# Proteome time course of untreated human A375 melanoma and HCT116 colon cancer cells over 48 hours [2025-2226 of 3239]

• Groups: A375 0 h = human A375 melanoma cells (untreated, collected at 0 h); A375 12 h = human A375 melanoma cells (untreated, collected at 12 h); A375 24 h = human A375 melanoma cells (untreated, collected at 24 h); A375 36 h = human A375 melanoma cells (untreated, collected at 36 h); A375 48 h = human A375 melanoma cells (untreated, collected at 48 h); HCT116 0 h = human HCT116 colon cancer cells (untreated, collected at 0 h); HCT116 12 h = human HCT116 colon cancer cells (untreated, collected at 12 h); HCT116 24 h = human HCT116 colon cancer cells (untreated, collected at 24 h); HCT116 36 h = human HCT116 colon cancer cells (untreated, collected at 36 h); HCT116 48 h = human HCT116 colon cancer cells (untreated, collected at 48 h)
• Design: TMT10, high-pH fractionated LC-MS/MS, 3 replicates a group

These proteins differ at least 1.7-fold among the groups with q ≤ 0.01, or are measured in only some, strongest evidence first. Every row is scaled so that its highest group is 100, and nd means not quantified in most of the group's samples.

gene	accession	description	A375 0 h	A375 12 h	A375 24 h	A375 36 h	A375 48 h	HCT116 0 h	HCT116 12 h	HCT116 24 h	HCT116 36 h	HCT116 48 h
CDC123	O75794	Translation initiation factor eIF2 assembly protein	100	91	85	69	51	99	95	90	87	73
LYSMD1	Q96S90	LysM and putative peptidoglycan-binding domain-containing protein 1	96	88	88	93	100	52	38	37	39	34
SLC25A20	O43772	Mitochondrial carnitine/acylcarnitine carrier protein	82	80	86	90	100	57	61	53	52	56
ZPR1	O75312	Zinc finger protein ZPR1	100	94	82	85	86	74	79	63	65	54
EML3	Q32P44	Echinoderm microtubule-associated protein-like 3	65	65	74	82	100	58	54	58	60	63
SRI	P30626	Sorcin	81	80	77	91	100	60	61	59	63	55
IDH1	O75874	Isocitrate dehydrogenase [NADP] cytoplasmic	52	55	68	83	83	59	59	66	77	100
DNPH1	O43598	5-hydroxymethyl-dUMP N-hydrolase	57	56	56	61	72	86	90	86	98	100
SERPINI1	Q99574	Neuroserpin	57	44	33	40	34	90	100	71	95	98
DNAJB12	Q9NXW2	DnaJ homolog subfamily B member 12	60	62	65	57	51	85	92	100	97	92
CDK5RAP1	Q96SZ6	Mitochondrial tRNA methylthiotransferase CDK5RAP1	75	68	63	59	55	97	100	89	91	86
TRAPPC12	Q8WVT3	Trafficking protein particle complex subunit 12	100	97	91	94	97	60	62	56	61	59
CDC25B	P30305	M-phase inducer phosphatase 2	89	80	70	58	49	85	80	100	92	84
RNASEL	Q05823	2-5A-dependent ribonuclease	97	92	94	88	100	49	51	40	44	43
CLEC3B	P05452	Tetranectin	78	64	47	42	43	100	87	60	45	36
MLXIPL	Q9NP71	Carbohydrate-responsive element-binding protein	38	42	39	37	36	78	81	74	73	100
EIF1AD	Q8N9N8	Probable RNA-binding protein EIF1AD	83	68	64	58	56	99	100	82	67	59
PDLIM3	Q53GG5	PDZ and LIM domain protein 3	83	78	87	91	100	61	56	59	61	68
SP3	Q02447	Transcription factor Sp3	63	66	57	57	57	91	100	92	86	81
HSBP1	O75506	Heat shock factor-binding protein 1	54	36	100	32	34	53	34	28	27	29
ACSL4	O60488	Long-chain-fatty-acid--CoA ligase 4	57	64	84	94	100	62	65	77	84	94
RIC8A	Q9NPQ8	Chaperone Ric-8A	100	93	90	83	79	71	60	60	59	56
B2M	P61769	Beta-2-microglobulin	80	91	100	86	84	58	69	53	56	77
CADPS2	Q86UW7	Calcium-dependent secretion activator 2	51	48	57	46	51	89	82	83	100	89
NBEAL2	Q6ZNJ1	Neurobeachin-like protein 2	100	30	14	14	15	25	22	21	22	22
GBA1	P04062	Lysosomal acid glucosylceramidase	80	83	90	92	100	59	55	51	54	56
HEG1	Q9ULI3	Protein HEG homolog 1	87	93	95	100	86	51	49	50	51	46
COL18A1	P39060	Collagen alpha-1(XVIII) chain	62	52	49	62	100	89	76	68	71	78
DYNLL2	Q96FJ2	Dynein light chain 2, cytoplasmic	55	58	63	64	64	81	82	100	97	95
ACTR3B	Q9P1U1	Actin-related protein 3B	58	70	93	96	100	48	60	65	64	62
STAT2	P52630	Signal transducer and activator of transcription 2	68	77	92	95	100	57	59	55	64	71
MTMR4	Q9NYA4	Phosphatidylinositol-3,5-bisphosphate 3-phosphatase MTMR4	78	64	59	54	45	100	96	85	88	75
MGST3	O14880	Glutathione S-transferase 3, mitochondrial	40	47	61	65	77	51	69	85	92	100
BTBD2	Q9BX70	BTB/POZ domain-containing protein 2	55	65	76	71	71	67	76	91	100	96
GGACT	Q9BVM4	Gamma-glutamylaminecyclotransferase	42	51	57	87	93	54	70	78	83	100
TOR3A	Q9H497	Torsin-3A	97	100	95	84	78	72	77	74	70	58
TSPYL2	Q9H2G4	Testis-specific Y-encoded-like protein 2	100	85	78	78	75	66	57	47	49	46
LIX1L	Q8IVB5	LIX1-like protein	77	85	100	86	84	34	41	48	42	54
HTATSF1	O43719	17S U2 SnRNP complex component HTATSF1	53	55	60	55	49	82	72	100	82	93
ARHGAP11A	Q6P4F7	Rho GTPase-activating protein 11A	95	81	66	57	52	100	93	89	82	70
SLC25A29	Q8N8R3	Mitochondrial basic amino acids transporter	44	51	54	44	37	59	68	76	82	100
FRMD6	Q96NE9	FERM domain-containing protein 6	81	80	87	90	100	53	47	37	44	44
C1orf52	Q8N6N3	UPF0690 protein C1orf52	82	69	46	55	49	100	93	56	53	53
KLHL8	Q9P2G9	Kelch-like protein 8	55	53	63	60	65	91	92	88	91	100
NFATC2IP	Q8NCF5	NFATC2-interacting protein	82	70	62	55	51	75	100	49	52	47
AGRN	O00468	Agrin	66	71	77	86	100	56	57	49	50	52
PDHB	P11177	Pyruvate dehydrogenase E1 component subunit beta, mitochondrial	77	81	90	90	100	56	59	62	65	71
GFER	P55789	FAD-linked sulfhydryl oxidase ALR	56	63	68	68	81	82	89	89	93	100
PRIMPOL	Q96LW4	DNA-directed primase/polymerase protein	100	100	87	84	80	53	55	45	46	45
MTBP	Q96DY7	Mdm2-binding protein	98	79	64	58	52	100	92	91	85	87
PHACTR2	O75167	Phosphatase and actin regulator 2	50	50	59	50	47	82	88	95	100	97
GNG5	P63218	Guanine nucleotide-binding protein G(I)/G(S)/G(O) subunit gamma-5	53	59	62	62	62	87	100	97	99	99
DGCR6L/DGCR6	Q9BY27	Protein DGCR6L	67	69	64	57	56	96	99	100	94	83
LRP6	O75581	Low-density lipoprotein receptor-related protein 6	86	91	94	98	100	64	62	54	55	55
PLEKHO2	Q8TD55	Pleckstrin homology domain-containing family O member 2	100	95	92	91	96	61	47	47	48	51
MAP2K5	Q13163	Dual specificity mitogen-activated protein kinase kinase 5	94	90	84	88	100	75	56	51	54	53
C6orf120	Q7Z4R8	UPF0669 protein C6orf120	42	55	88	84	100	57	82	78	90	89
CCDC144CP/CCDC144BP	Q8IYA2	Putative coiled-coil domain-containing protein 144C	55	58	69	70	86	86	88	97	91	100
EPS15	P42566	Epidermal growth factor receptor substrate 15	87	85	83	88	100	66	59	54	56	59
MXRA7	P84157	Matrix-remodeling-associated protein 7	48	38	67	65	73	82	79	90	79	100
PPP2R2D	Q66LE6	Serine/threonine-protein phosphatase 2A 55 kDa regulatory subunit B delta isoform	60	85	100	95	91	52	63	81	78	78
MAPK12	P53778	Mitogen-activated protein kinase 12	49	54	55	62	67	80	78	83	94	100
ZNF598	Q86UK7	E3 ubiquitin-protein ligase ZNF598	94	95	100	92	88	56	62	63	60	59
NFATC2	Q13469	Nuclear factor of activated T-cells, cytoplasmic 2	78	70	80	84	100	46	46	44	45	47
SH2D4A	Q9H788	SH2 domain-containing protein 4A	46	47	48	48	45	87	96	100	95	85
ERVMER34-1	Q9H9K5	Endogenous retroviral envelope protein HEMO	34	32	33	46	46	77	90	91	86	100
WDR12	Q9GZL7	Ribosome biogenesis protein WDR12	57	61	63	60	60	84	92	100	92	85
PLA2G12A	Q9BZM1	Group XIIA secretory phospholipase A2	49	54	62	65	85	78	76	91	93	100
PRKD1	Q15139	Serine/threonine-protein kinase D1	78	56	77	85	100	20	27	19	24	20
BTRC	Q9Y297	F-box/WD repeat-containing protein 1A	62	57	48	43	39	100	88	70	75	60
SEPHS2	Q99611	Selenide, water dikinase 2	82	81	89	92	100	63	60	51	56	59
TUBA8	Q9NY65	Tubulin alpha-8 chain	44	53	95	91	80	53	66	100	94	88
KDSR	Q06136	3-ketodihydrosphingosine reductase	94	90	94	94	100	64	61	59	58	56
ATP7A	Q04656	Copper-transporting ATPase 1	61	68	79	87	100	49	53	57	62	64
PACS2	Q86VP3	Phosphofurin acidic cluster sorting protein 2	40	49	49	51	58	81	77	88	96	100
SLC25A17	O43808	Peroxisomal membrane protein PMP34	65	62	76	76	100	43	42	42	48	41
JMY	Q8N9B5	Junction-mediating and -regulatory protein	63	67	84	86	100	54	59	64	65	63
SNAI1	O95863	Zinc finger protein SNAI1	100	89	91	83	80	54	56	54	48	58
ADGRF1	Q5T601	Adhesion G-protein coupled receptor F1	59	62	39	37	32	100	83	90	81	72
TRAPPC4	Q9Y296	Trafficking protein particle complex subunit 4	100	90	86	79	73	77	62	57	57	55
SLC35A1	P78382	CMP-sialic acid transporter	57	57	55	54	57	94	93	91	95	100
UNC119	Q13432	Protein unc-119 homolog A	58	60	61	64	63	75	80	85	96	100
RELL1	Q8IUW5	RELT-like protein 1	81	84	92	91	100	59	55	63	64	63
ITGA9	Q13797	Integrin alpha-9	28	29	45	68	100	18	19	15	16	16
GPX1	P07203	Glutathione peroxidase 1	100	93	90	84	83	72	66	60	60	52
DOCK5	Q9H7D0	Dedicator of cytokinesis protein 5	63	62	74	79	100	58	56	60	59	59
ITGA2	P17301	Integrin alpha-2	58	58	61	60	61	82	83	82	83	100
GAMT	Q14353	Guanidinoacetate N-methyltransferase	44	40	39	42	49	83	98	85	93	100
DTL	Q9NZJ0	Denticleless protein homolog	100	84	69	61	52	77	81	78	79	72
RNF149	Q8NC42	E3 ubiquitin-protein ligase RNF149	61	59	57	58	53	100	94	93	98	91
RBFA	Q8N0V3	Putative ribosome-binding factor A, mitochondrial	58	51	36	35	38	100	93	72	73	76
PLOD1	Q02809	Procollagen-lysine,2-oxoglutarate 5-dioxygenase 1	69	80	94	96	100	52	61	64	67	72
PIK3CD	O00329	Phosphatidylinositol 4,5-bisphosphate 3-kinase catalytic subunit delta isoform	76	74	81	88	100	55	41	44	49	58
EPHA2	P29317	Ephrin type-A receptor 2	82	75	70	62	56	93	100	92	79	70
RADX	Q6NSI4	RPA-related protein RADX	70	46	33	30	30	100	78	87	68	65
UQCR10	Q9UDW1	Cytochrome b-c1 complex subunit 9	33	39	43	45	44	50	53	100	29	66
RAD23A	P54725	UV excision repair protein RAD23 homolog A	87	85	87	91	100	59	54	51	54	60
RAD54L2	Q9Y4B4	Helicase ARIP4	96	100	89	89	87	70	76	56	57	62
MSN	P26038	Moesin	66	87	64	100	58	56	49	66	45	58
AFF4	Q9UHB7	AF4/FMR2 family member 4	90	92	100	92	85	53	55	59	60	63
FAM120C	Q9NX05	Constitutive coactivator of PPAR-gamma-like protein 2	88	79	91	100	100	48	48	40	45	43
NUDT6	P53370	Nucleoside diphosphate-linked moiety X motif 6	64	56	58	59	68	100	86	76	85	90
TUBE1	Q9UJT0	Tubulin epsilon chain	68	62	59	57	62	100	98	91	84	69
AASDHPPT	Q9NRN7	L-aminoadipate-semialdehyde dehydrogenase-phosphopantetheinyl transferase	100	96	91	86	84	65	62	59	55	51
KMT2B	Q9UMN6	Histone-lysine N-methyltransferase 2B	100	92	80	78	79	90	56	32	39	37
PTCD2	Q8WV60	Pentatricopeptide repeat-containing protein 2, mitochondrial	54	62	72	81	97	82	83	89	95	100
RNPEP	Q9H4A4	Aminopeptidase B	71	80	86	100	95	48	51	55	58	64
PCCA	P05165	Propionyl-CoA carboxylase alpha chain, mitochondrial	55	61	71	78	100	68	66	69	76	93
MRPS15	P82914	Small ribosomal subunit protein uS15m	56	61	71	72	79	76	90	100	99	99
PCK2	Q16822	Phosphoenolpyruvate carboxykinase [GTP], mitochondrial	59	52	46	52	59	97	100	98	98	87
PIAS4	Q8N2W9	E3 SUMO-protein ligase PIAS4	93	74	56	51	44	100	84	78	77	72
DSTN	P60981	Destrin	87	99	59	100	52	72	51	67	61	63
INCENP	Q9NQS7	Inner centromere protein	100	83	71	60	55	90	93	80	77	69
SRRM1	Q8IYB3	Serine/arginine repetitive matrix protein 1	40	40	41	38	42	100	56	70	58	67
NOL6	Q9H6R4	Nucleolar protein 6	100	91	84	77	71	65	66	60	58	56
TCAF2	A6NFQ2	TRPM8 channel-associated factor 2	100	89	67	69	69	56	52	27	27	28
ARHGAP5	Q13017	Rho GTPase-activating protein 5	71	76	83	88	100	57	62	59	58	51
GAA	P10253	Lysosomal alpha-glucosidase	56	54	53	63	85	81	78	81	82	100
KDM6A	O15550	Lysine-specific demethylase 6A	72	80	88	91	100	48	50	54	53	53
COX7A2	P14406	Cytochrome c oxidase subunit 7A2, mitochondrial	48	55	55	74	100	59	75	92	97	100
C4A/C4B	P0C0L4	Complement C4-A	53	39	29	25	26	100	57	27	30	29
CD82	P27701	CD82 antigen	47	49	51	50	54	46	45	56	72	100
USP33	Q8TEY7	Ubiquitin carboxyl-terminal hydrolase 33	88	74	63	54	44	100	87	77	79	72
MRPL10	Q7Z7H8	Large ribosomal subunit protein uL10m	56	55	59	61	64	84	90	100	100	98
FAM177A1	Q8N128	Protein FAM177A1	64	61	57	57	61	100	95	90	91	96
HDHD3	Q9BSH5	Haloacid dehalogenase-like hydrolase domain-containing protein 3	75	56	49	51	52	100	83	70	82	84
HMGN1	P05114	Non-histone chromosomal protein HMG-14	30	29	28	33	31	52	36	100	23	66
ENTPD4	Q9Y227	Ectonucleoside triphosphate diphosphohydrolase 4	75	67	52	45	47	100	86	67	62	64
CDKN1C	P49918	Cyclin-dependent kinase inhibitor 1C	89	100	84	97	74	69	55	37	43	53
REEP4	Q9H6H4	Receptor expression-enhancing protein 4	45	57	67	61	58	55	79	89	95	100
NDUFB9	Q9Y6M9	NADH dehydrogenase [ubiquinone] 1 beta subcomplex subunit 9	57	57	71	74	83	70	71	81	85	100
OLA1	Q9NTK5	Obg-like ATPase 1	53	51	56	54	54	89	89	100	90	94
CLUAP1	Q96AJ1	Clusterin-associated protein 1	56	56	73	74	100	79	87	95	96	93
ANKIB1	Q9P2G1	Ankyrin repeat and IBR domain-containing protein 1	90	86	88	93	100	62	60	58	59	59
XYLB	O75191	Xylulose kinase	100	92	92	93	93	62	55	47	47	45
RAB23	Q9ULC3	Ras-related protein Rab-23	57	55	53	58	62	89	91	96	96	100
CCDC102A	Q96A19	Coiled-coil domain-containing protein 102A	74	76	92	90	100	41	50	51	52	55
FOXO3	O43524	Forkhead box protein O3	56	52	52	53	57	88	100	91	91	90
NMD3	Q96D46	60S ribosomal export protein NMD3	59	58	55	54	52	100	75	87	70	65
RABGAP1L	Q5R372	Rab GTPase-activating protein 1-like	57	61	67	74	85	69	70	78	84	100
TYK2	P29597	Non-receptor tyrosine-protein kinase TYK2	94	100	83	90	90	71	70	55	53	52
HDHD5	Q9BXW7	Haloacid dehalogenase-like hydrolase domain-containing 5	51	56	59	59	64	87	90	97	100	100
FOSL2	P15408	Fos-related antigen 2	53	47	39	41	43	93	100	68	67	70
CCDC59	Q9P031	Thyroid transcription factor 1-associated protein 26	54	60	65	57	59	75	89	100	98	89
C9orf72	Q96LT7	Guanine nucleotide exchange factor C9orf72	78	80	90	89	100	50	46	54	50	54
ADSS2	P30520	Adenylosuccinate synthetase isozyme 2	90	100	91	100	88	53	61	65	63	61
LETMD1	Q6P1Q0	LETM1 domain-containing protein 1	81	73	76	79	100	62	51	40	42	43
SNTB1	Q13884	Beta-1-syntrophin	98	88	95	100	100	72	56	43	47	46
LRCH2	Q5VUJ6	Leucine-rich repeat and calponin homology domain-containing protein 2	75	90	51	70	100	43	29	22	24	22
CCDC88C	Q9P219	Protein Daple	31	35	29	31	31	89	95	95	98	100
MAK16	Q9BXY0	Protein MAK16 homolog	52	63	78	82	84	59	80	100	89	82
KIF1C	O43896	Kinesin-like protein KIF1C	65	62	58	57	60	95	100	95	99	97
NHSL1	Q5SYE7	NHS-like protein 1	77	82	85	89	100	46	47	51	56	55
CBR3	O75828	Carbonyl reductase [NADPH] 3	82	76	86	87	100	40	30	25	26	28
MTFR2	Q6P444	Mitochondrial fission regulator 2	72	61	41	42	41	100	96	65	70	57
SPATS2	Q86XZ4	Spermatogenesis-associated serine-rich protein 2	56	59	63	62	64	85	100	98	97	93
WHAMM	Q8TF30	WASP homolog-associated protein with actin, membranes and microtubules	90	76	56	49	45	100	94	65	61	58
WWOX	Q9NZC7	WW domain-containing oxidoreductase	62	61	67	78	100	43	49	39	41	47
MCM3	P25205	DNA replication licensing factor MCM3	60	62	64	59	56	84	91	100	94	97
LGALS1	P09382	Galectin-1	59	81	46	100	37	33	34	34	36	44
IFT27	Q9BW83	Intraflagellar transport protein 27 homolog	63	57	51	57	66	100	89	88	95	99
KYAT3	Q6YP21	Kynurenine--oxoglutarate transaminase 3	74	65	47	53	64	100	85	70	81	86
KLHDC4	Q8TBB5	Kelch domain-containing protein 4	59	63	59	62	57	94	93	100	97	90
ZNF865	P0CJ78	Zinc finger protein 865	62	72	81	81	100	53	57	58	57	57
DNPEP	Q9ULA0	Aspartyl aminopeptidase	70	59	51	51	57	100	94	82	83	91
CHEK2	O96017	Serine/threonine-protein kinase Chk2	53	62	70	72	77	67	81	91	96	100
ANGEL1	Q9UNK9	Protein angel homolog 1	44	44	61	50	56	74	87	89	97	100
ISL1/ISL2	P61371	Insulin gene enhancer protein ISL-1	72	95	96	100	79	50	60	56	51	56
DHPS	P49366	Deoxyhypusine synthase	96	70	58	66	73	100	58	44	47	47
COX6C	P09669	Cytochrome c oxidase subunit 6C	55	55	63	67	86	66	73	81	82	100
MGMT	P16455	Methylated-DNA--protein-cysteine methyltransferase	91	85	89	90	100	70	58	55	61	62
SPATA20	Q8TB22	Spermatogenesis-associated protein 20	67	60	65	76	100	55	49	45	49	55
NHERF2	Q15599	Na(+)/H(+) exchange regulatory cofactor NHE-RF2	100	90	89	86	85	55	60	57	58	57
COMP	P49747	Cartilage oligomeric matrix protein	60	62	42	46	46	90	100	67	51	48
EPB41L4B	Q9H329	Band 4.1-like protein 4B	42	40	34	42	41	77	81	98	96	100
SLC35A4	L0R6Q1	SLC35A4 upstream open reading frame protein	100	95	78	84	83	62	55	57	60	50
HS6ST2	Q96MM7	Heparan-sulfate 6-O-sulfotransferase 2	59	53	51	50	52	83	91	100	94	81
AARS2	Q5JTZ9	Alanine--tRNA ligase, mitochondrial	76	79	83	86	100	59	58	57	59	58
BORA	Q6PGQ7	Protein aurora borealis	68	63	57	50	51	100	90	84	83	82
ATG101	Q9BSB4	Autophagy-related protein 101	96	88	100	89	83	58	60	60	59	59
MTHFR	P42898	Methylenetetrahydrofolate reductase (NADPH)	71	73	86	90	100	52	52	51	57	66
PSMC3IP	Q9P2W1	Homologous-pairing protein 2 homolog	55	57	59	50	49	87	91	97	100	97
TMED9	Q9BVK6	Transmembrane emp24 domain-containing protein 9	53	56	59	61	65	79	90	98	100	99
BRWD1	Q9NSI6	Bromodomain and WD repeat-containing protein 1	62	62	56	61	58	98	98	99	100	95
HMGCR	P04035	3-hydroxy-3-methylglutaryl-coenzyme A reductase	45	54	79	64	51	59	100	83	84	91
PTRH1	Q86Y79	Peptidyl-tRNA hydrolase	50	56	50	62	56	96	100	84	74	85
FAM117B	Q6P1L5	Protein FAM117B	65	74	95	94	100	52	55	65	76	88
INPP5A	Q14642	Inositol polyphosphate-5-phosphatase A	78	88	98	93	100	56	67	75	79	80
ABAT	P80404	4-aminobutyrate aminotransferase, mitochondrial	56	61	75	86	100	32	32	31	34	45
ZNF845	Q96IR2	Zinc finger protein 845	56	69	65	60	55	88	100	96	100	91
SPPL2A	Q8TCT8	Signal peptide peptidase-like 2A	100	92	88	84	73	73	61	55	54	49
DNAJC12	Q9UKB3	DnaJ homolog subfamily C member 12	64	73	87	98	100	46	55	50	50	56
PDE3B	Q13370	cGMP-inhibited 3',5'-cyclic phosphodiesterase 3B	64	48	36	33	34	99	83	93	100	90
RPUSD4	Q96CM3	Pseudouridylate synthase RPUSD4, mitochondrial	67	60	58	53	53	100	100	98	95	85
ZNF414	Q96IQ9	Zinc finger protein 414	87	94	100	93	83	54	46	44	54	58
WBP2	Q969T9	WW domain-binding protein 2	74	86	100	96	96	56	59	70	79	81
BECN1	Q14457	Beclin-1	78	80	92	93	100	55	55	62	65	64
CCNE1	P24864	G1/S-specific cyclin-E1	45	47	55	61	67	98	96	100	94	95
ACYP1	P07311	Acylphosphatase-1	43	46	44	46	49	75	89	90	94	100
AMMECR1	Q9Y4X0	Nuclear protein AMMECR1	88	77	66	57	53	90	100	86	85	73
GFUS	Q13630	GDP-L-fucose synthase	58	57	62	64	70	88	87	96	99	100
ALDH5A1	P51649	Succinate-semialdehyde dehydrogenase, mitochondrial	55	56	60	66	78	80	75	78	90	100